# Proteome of mouse oocytes across postnatal ovarian development (days 2 to 21) (1 to 156 of 1877)

Oocytes were isolated from mouse ovaries at postnatal days 2, 5, 10, 15 and 21 and analysed by label-free data-independent acquisition mass spectrometry. Over this period oocytes move from the primordial follicle pool into the growth phase, enlarging many-fold while stockpiling the maternal proteins that will later support fertilization and early embryonic development. Each protein's level is shown relative to its highest value across the five ages.

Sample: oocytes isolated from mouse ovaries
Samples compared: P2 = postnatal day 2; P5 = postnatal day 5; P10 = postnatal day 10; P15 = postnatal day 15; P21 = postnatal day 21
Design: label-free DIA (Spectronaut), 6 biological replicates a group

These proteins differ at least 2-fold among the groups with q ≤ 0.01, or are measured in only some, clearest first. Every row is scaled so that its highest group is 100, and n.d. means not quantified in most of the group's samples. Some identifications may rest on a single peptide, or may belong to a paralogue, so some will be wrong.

| gene | protein name | P2 | P5 | P10 | P15 | P21 |
| --- | --- | --- | --- | --- | --- | --- |
| Pla2g4c | Cytosolic phospholipase A2 gamma | <1 | 19 | 49 | 100 | 99 |
| Dnmt1 | DNA (cytosine-5)-methyltransferase 1 | <1 | 4 | 15 | 75 | 100 |
| Astl | Astacin-like metalloendopeptidase | <1 | 17 | 40 | 82 | 100 |
| Fbxw24 | F-box and WD-40 domain protein 24 | <1 | 15 | 31 | 77 | 100 |
| Gdf9 | Growth/differentiation factor 9 | <1 | 3 | 2 | 49 | 100 |
| Ooep | Oocyte-expressed protein homolog | <1 | 18 | 41 | 77 | 100 |
| Fbxw27 | F-box and WD-40 domain protein 27 | <1 | 9 | 29 | 80 | 100 |
| Dppa5a | Developmental pluripotency-associated protein 5A | <1 | 43 | 88 | 100 | 80 |
| Pecr | Peroxisomal trans-2-enoyl-CoA reductase | <1 | 16 | 35 | 82 | 100 |
| Nlrp14 | NACHT, LRR and PYD domains-containing protein 14 | <1 | 21 | 41 | 80 | 100 |
| Tle6 | Transducin-like enhancer protein 6 | <1 | 23 | 49 | 79 | 100 |
| Zp2 | Zona pellucida sperm-binding protein 2 | <1 | 50 | 76 | 86 | 100 |
| Uhrf1 | E3 ubiquitin-protein ligase UHRF1 | <1 | 23 | 44 | 79 | 100 |
| Fbxw18 | Expressed sequence C85627 | <1 | 8 | 26 | 71 | 100 |
| Spin1 | Spindlin-1 | 1 | 18 | 25 | 95 | 100 |
| Nlrp5 | NACHT, LRR and PYD domains-containing protein 5 | <1 | 21 | 47 | 75 | 100 |
| Khdc3 | KH domain-containing protein 3 | <1 | 29 | 49 | 83 | 100 |
| Fbxw26 | F-box and WD-40 domain protein 26 | <1 | 24 | 42 | 85 | 100 |
| Zp3 | Zona pellucida sperm-binding protein 3 | <1 | 53 | 73 | 78 | 100 |
| Fbxw16 | F-box and WD-40 domain protein 16 | <1 | 10 | 29 | 82 | 100 |
| Oas1e | 2'-5' oligoadenylate synthetase 1E | 1 | 11 | 16 | 74 | 100 |
| Acox3 | Peroxisomal acyl-coenzyme A oxidase 3 | <1 | 15 | 26 | 67 | 100 |
| Zp1 | Zona pellucida sperm-binding protein 1 | 1 | 39 | 67 | 96 | 100 |
| Padi6 | Inactive protein-arginine deiminase type-6 | 1 | 29 | 49 | 74 | 100 |
| Zbed3 | Zinc finger BED domain-containing protein 3 | 1 | 41 | 76 | 87 | 100 |
| Izumo1r | Sperm-egg fusion protein Juno | <1 | 5 | 21 | 55 | 100 |
| Fabp5 | Fatty acid-binding protein 5 | <1 | 25 | 41 | 100 | 87 |
| Zar1 | Zygote arrest protein 1 | 2 | 69 | 100 | 90 | 78 |
| Npm2 | Nucleoplasmin-2 | <1 | 18 | 33 | 100 | 83 |
| Gstm5 | Glutathione S-transferase Mu 5 | 2 | 19 | 45 | 100 | 87 |
| Glrx | Glutaredoxin-1 | 2 | 17 | 31 | 69 | 100 |
| Ldhb | L-lactate dehydrogenase B chain | 2 | 18 | 37 | 77 | 100 |
| Tacc3 | Transforming acidic coiled-coil-containing protein 3 | 3 | 21 | 37 | 80 | 100 |
| Fbxw15 | F-box/WD repeat-containing protein 15 | <1 | 23 | 43 | 65 | 100 |
| Aass | Alpha-aminoadipic semialdehyde synthase, mitochondrial | 2 | 12 | 26 | 100 | 79 |
| Fbxw14 | F-box and WD-40 domain protein 14 | <1 | 12 | 37 | 94 | 100 |
| Pttg1 | Securin | 3 | 3 | 7 | 70 | 100 |
| Cnpy4 | Protein canopy homolog 4 | 3 | 43 | 69 | 96 | 100 |
| G6pdx | Glucose-6-phosphate 1-dehydrogenase X | 3 | 28 | 44 | 91 | 100 |
| Eif4e1b | Eukaryotic translation initiation factor 4E type 1B | 1 | 68 | 100 | 93 | 90 |
| Dnaja4 | DnaJ homolog subfamily A member 4 | 3 | 30 | 44 | 96 | 100 |
| Akap1 | A-kinase anchor protein 1, mitochondrial | 3 | 6 | 8 | 74 | 100 |
| Gyg | Glycogenin | 2 | 31 | 51 | 93 | 100 |
| Pgs1 | CDP-diacylglycerol--glycerol-3-phosphate 3-phosphatidyltransferase, mitochondrial | 3 | 18 | 26 | 69 | 100 |
| Skp1 | S-phase kinase-associated protein 1 | 2 | 13 | 31 | 76 | 100 |
| Oas1c | Inactive 2'-5' oligoadenylate synthetase 1C | 3 | 26 | 33 | 93 | 100 |
| Mtmr14 | Phosphatidylinositol-3,5-bisphosphate 3-phosphatase MTMR14 | 4 | 27 | 40 | 92 | 100 |
| Sirt5 | NAD-dependent protein deacylase sirtuin-5, mitochondrial | 2 | 12 | 34 | 100 | 67 |
| Carhsp1 | Calcium-regulated heat stable protein 1 | 3 | 22 | 32 | 81 | 100 |
| Prdx2 | Peroxiredoxin-2 | 5 | 33 | 49 | 90 | 100 |
| Cul1 | Cullin-1 | 5 | 20 | 35 | 82 | 100 |
| Ggct | Gamma-glutamylcyclotransferase | 6 | 35 | 50 | 100 | 100 |
| Ube2d3 | Ubiquitin-conjugating enzyme E2 D3 | 4 | 27 | 51 | 82 | 100 |
| Nlrp4f | NACHT, LRR and PYD domains-containing protein 4F | 5 | 21 | 53 | 80 | 100 |
| Gnas | Guanine nucleotide-binding protein G(s) subunit alpha isoforms short | 3 | 57 | 100 | 61 | 45 |
| Cryl1 | Lambda-crystallin homolog | 3 | 17 | 35 | 86 | 100 |
| Macroh2a1 | Core histone macro-H2A.1 | 100 | 19 | 10 | 4 | 3 |
| Sugt1 | Protein SGT1 homolog | 6 | 56 | 93 | 90 | 100 |
| Galm | Galactose mutarotase | 4 | 27 | 44 | 87 | 100 |
| Fbxw21 | F-box and WD-40 domain protein 21 | 2 | 8 | 23 | 75 | 100 |
| Bpgm | Bisphosphoglycerate mutase | 4 | 19 | 25 | 82 | 100 |
| Nudt5 | ADP-sugar pyrophosphatase | 5 | 20 | 42 | 82 | 100 |
| Kbtbd7 | Kelch repeat and BTB (POZ) domain-containing 7 | 3 | 36 | 54 | 76 | 100 |
| Rufy1 | RUN and FYVE domain-containing protein 1 | 6 | 20 | 40 | 92 | 100 |
| Nceh1 | Neutral cholesterol ester hydrolase 1 | 4 | 44 | 56 | 85 | 100 |
| Ldhc | L-lactate dehydrogenase C chain | 1 | 18 | 45 | 100 | 100 |
| Daglb | Diacylglycerol lipase-beta | 6 | 38 | 57 | 95 | 100 |
| Ifit1bl2 | Interferon-induced protein with tetratricopeptide repeats 1B-like 2 | 4 | 18 | 34 | 65 | 100 |
| Fus | RNA-binding protein FUS | 100 | 48 | 36 | 14 | 6 |
| Cgn | Cingulin | 6 | 63 | 96 | 94 | 100 |
| Kbtbd8 | Kelch repeat and BTB domain-containing protein 8 | 4 | 4 | 5 | 62 | 100 |
| Rufy3 | Protein RUFY3 | 100 | 42 | 29 | 7 | 4 |
| Hnrnpu | Heterogeneous nuclear ribonucleoprotein U | 100 | 47 | 34 | 11 | 6 |
| Marchf5 | E3 ubiquitin-protein ligase MARCHF5 | 8 | 21 | 31 | 73 | 100 |
| Osbpl8 | Oxysterol-binding protein-related protein 8 | 5 | 33 | 58 | 100 | 84 |
| Rab7a | Ras-related protein Rab-7a | 7 | 17 | 28 | 78 | 100 |
| Aldh2 | Aldehyde dehydrogenase, mitochondrial | 5 | 34 | 47 | 91 | 100 |
| Bax | Apoptosis regulator BAX | 100 | 31 | 14 | 5 | 3 |
| Myo18a | Unconventional myosin-XVIIIa | 5 | 18 | 27 | 77 | 100 |
| Mapre2 | Microtubule-associated protein RP/EB family member 2 | 6 | 23 | 32 | 71 | 100 |
| Creld2 | Protein disulfide isomerase Creld2 | 6 | 16 | 22 | 57 | 100 |
| Abhd12 | Lysophosphatidylserine lipase ABHD12 | 8 | 50 | 63 | 87 | 100 |
| Psmf1 | Proteasome inhibitor PI31 subunit | 8 | 16 | 27 | 79 | 100 |
| Aldh7a1 | Alpha-aminoadipic semialdehyde dehydrogenase | 6 | 18 | 32 | 76 | 100 |
| Hnrnpk | Heterogeneous nuclear ribonucleoprotein K | 100 | 63 | 49 | 14 | 9 |
| Matr3 | Matrin-3 | 100 | 69 | 52 | 12 | 6 |
| Fdft1 | Squalene synthase | 7 | 48 | 34 | 92 | 100 |
| Flnb | Filamin-B | 6 | 89 | 79 | 100 | 92 |
| Aldh4a1 | Delta-1-pyrroline-5-carboxylate dehydrogenase, mitochondrial | 6 | 29 | 43 | 80 | 100 |
| Rbm39 | RNA-binding protein 39 | 100 | 45 | 34 | 10 | 5 |
| Fsd1 | Fibronectin type III and SPRY domain-containing protein 1 | 3 | 10 | 40 | 72 | 100 |
| Usp15 | Ubiquitin carboxyl-terminal hydrolase 15 | 7 | 32 | 49 | 73 | 100 |
| Ptgr1 | Prostaglandin reductase 1 | 5 | 13 | 22 | 100 | 98 |
| Piwil2 | Piwi-like protein 2 | 100 | 64 | 46 | 14 | 7 |
| Fbp1 | Fructose-1,6-bisphosphatase 1 | 4 | 19 | 51 | 69 | 100 |
| Khdc1c | KH homology domain-containing protein 1C | 3 | 15 | 29 | 75 | 100 |
| Pank2 | Pantothenate kinase 2, mitochondrial | 7 | 19 | 36 | 85 | 100 |
| Me1 | Malic enzyme | 4 | 26 | 46 | 100 | 83 |
| Hnrnpc | Heterogeneous nuclear ribonucleoproteins C1/C2 | 100 | 54 | 38 | 14 | 6 |
| Myo1b | Myo1b protein | 3 | 6 | 18 | 100 | 44 |
| Atg16l1 | Autophagy-related protein 16-1 | 8 | 32 | 45 | 91 | 100 |
| Hmces | Abasic site processing protein HMCES | 7 | 53 | 45 | 80 | 100 |
| Snx2 | Sorting nexin-2 | 100 | 29 | 18 | 6 | 4 |
| Sorbs1 | Sorbin and SH3 domain-containing protein 1 | 6 | 50 | 64 | 90 | 100 |
| Eef2k | Eukaryotic elongation factor 2 kinase | 8 | 39 | 69 | 100 | 98 |
| Mdn1 | Midasin | 100 | 50 | 44 | 7 | 4 |
| Hectd1 | E3 ubiquitin-protein ligase | 7 | 39 | 53 | 89 | 100 |
| Txndc5 | Thioredoxin domain-containing protein 5 | 8 | 37 | 46 | 74 | 100 |
| Rnf141 | RING finger protein 141 | 7 | 10 | 6 | 92 | 100 |
| Cdk1 | Cyclin-dependent kinase 1 | 27 | 8 | 7 | 67 | 100 |
| Pdia3 | Protein disulfide-isomerase A3 | 12 | 44 | 58 | 87 | 100 |
| Ptpn18 | Tyrosine-protein phosphatase non-receptor type 18 | 8 | 54 | 100 | 96 | 88 |
| Tuba3a | Tubulin alpha-3 chain | 8 | 25 | 38 | 67 | 100 |
| Kpna7 | Importin subunit alpha-8 | 5 | 46 | 60 | 100 | 95 |
| Rab4a | Ras-related protein Rab-4A | 8 | 27 | 43 | 74 | 100 |
| Mat1a | S-adenosylmethionine synthase isoform type-1 | 5 | 24 | 58 | 77 | 100 |
| Eif4enif1 | Eukaryotic translation initiation factor 4E transporter | 10 | 57 | 100 | 83 | 85 |
| Gapdh | Glyceraldehyde-3-phosphate dehydrogenase | 8 | 32 | 61 | 96 | 100 |
| Ahsa2 | Activator of 90 kDa heat shock protein ATPase homolog 2 | 6 | 76 | 100 | 48 | 51 |
| 0610012G03Rik | RIKEN cDNA 0610012G03 gene | 7 | 16 | 18 | 59 | 100 |
| Atg5 | Autophagy protein 5 | 9 | 28 | 36 | 78 | 100 |
| Nudcd3 | NudC domain-containing protein 3 | 10 | 27 | 30 | 100 | 98 |
| Pycr3 | Pyrroline-5-carboxylate reductase 3 | 8 | 27 | 42 | 76 | 100 |
| Rhot1 | Mitochondrial Rho GTPase 1 | 12 | 10 | 14 | 71 | 100 |
| Hsph1 | Heat shock protein 105 kDa | 9 | 79 | 100 | 45 | 47 |
| Myef2 | Myelin expression factor 2 | 100 | 51 | 30 | 9 | 7 |
| Ddx5 | Probable ATP-dependent RNA helicase DDX5 | 100 | 67 | 63 | 18 | 8 |
| Pik3cd | Phosphatidylinositol-4,5-bisphosphate 3-kinase | 5 | 43 | 53 | 91 | 100 |
| Faah | Fatty-acid amide hydrolase 1 | 6 | 49 | 62 | 100 | 99 |
| Htatsf1 | 17S U2 SnRNP complex component HTATSF1 | 100 | 42 | 26 | 7 | 8 |
| Pspc1 | Paraspeckle component 1 | 100 | 80 | 56 | 17 | 7 |
| Npm1 | Nucleophosmin | 100 | 42 | 27 | 10 | 9 |
| Bsg | Basigin | 6 | 15 | 20 | 100 | 67 |
| Tubb2a | Tubulin beta-2A chain | 9 | 30 | 45 | 86 | 100 |
| Gk | Glycerol kinase | 8 | 27 | 41 | 100 | 98 |
| Zfp57 | Zinc finger protein 57 | 7 | 41 | 78 | 100 | 82 |
| H2bc1 | Histone H2B type 1-A | 100 | 13 | 7 | 4 | 5 |
| Slc30a3 | Probable proton-coupled zinc antiporter SLC30A3 | 5 | 56 | 89 | 100 | 79 |
| Tuba4a | Tubulin alpha-4A chain | 13 | 34 | 51 | 79 | 100 |
| Abcd3 | ATP-binding cassette sub-family D member 3 | 11 | 71 | 75 | 100 | 89 |
| Khdrbs1 | KH domain-containing, RNA-binding, signal transduction-associated protein 1 | 100 | 45 | 26 | 7 | 4 |
| Wdr82 | WD repeat-containing protein 82 | 13 | 9 | 15 | 71 | 100 |
| Uchl1 | Ubiquitin carboxyl-terminal hydrolase isozyme L1 | 11 | 38 | 63 | 96 | 100 |
| Akr1b1 | Aldo-keto reductase family 1 member B1 | 12 | 21 | 45 | 95 | 100 |
| Sarnp | SAP domain-containing ribonucleoprotein | 100 | 45 | 36 | 15 | 6 |
| Nlrp4a | NACHT, LRR and PYD domains-containing protein 4A | 3 | 24 | 43 | 57 | 100 |
| Akr1a1 | Aldo-keto reductase family 1 member A1 | 12 | 30 | 49 | 93 | 100 |
| Pebp1 | Phosphatidylethanolamine-binding protein 1 | 11 | 25 | 36 | 82 | 100 |
| Srsf9 | Serine/arginine-rich splicing factor 9 | 59 | 100 | 92 | 23 | 11 |
| Plxnb2 | Plexin-B2 | 9 | 15 | 32 | 70 | 100 |
| Cpeb1 | Cytoplasmic polyadenylation element-binding protein 1 | 14 | 71 | 100 | 99 | 100 |
| Rhpn2 | Rhophilin-2 | 9 | 32 | 26 | 68 | 100 |
| H2az1/H2az2 | Histone H2A.Z | 100 | 5 | 3 | 3 | <1 |
| Map1b | Microtubule-associated protein 1B | 6 | 54 | 100 | 52 | 67 |
| Nat10 | RNA cytidine acetyltransferase | 100 | 28 | 23 | 4 | 5 |
| Slc12a9 | Solute carrier family 12 member 9 | 11 | 51 | 56 | 83 | 100 |

Proteins characteristic of the growing oocyte are barely detected at day 2 and climb to peak at day 15 or 21. These include the zona pellucida glycoproteins ZP1, ZP2 and ZP3, the sperm-binding receptor Juno (Izumo1r), the oocyte growth factor GDF9, the subcortical maternal complex members OOEP, NLRP5, TLE6, PADI6 and KHDC3, and the maternal epigenetic regulators DNMT1 and UHRF1. Histones and ribosomal proteins make up a relatively larger share at the earliest age, which fits the high nucleus-to-cytoplasm ratio of small primordial oocytes, although some carry-over of attached somatic cells at that stage cannot be ruled out.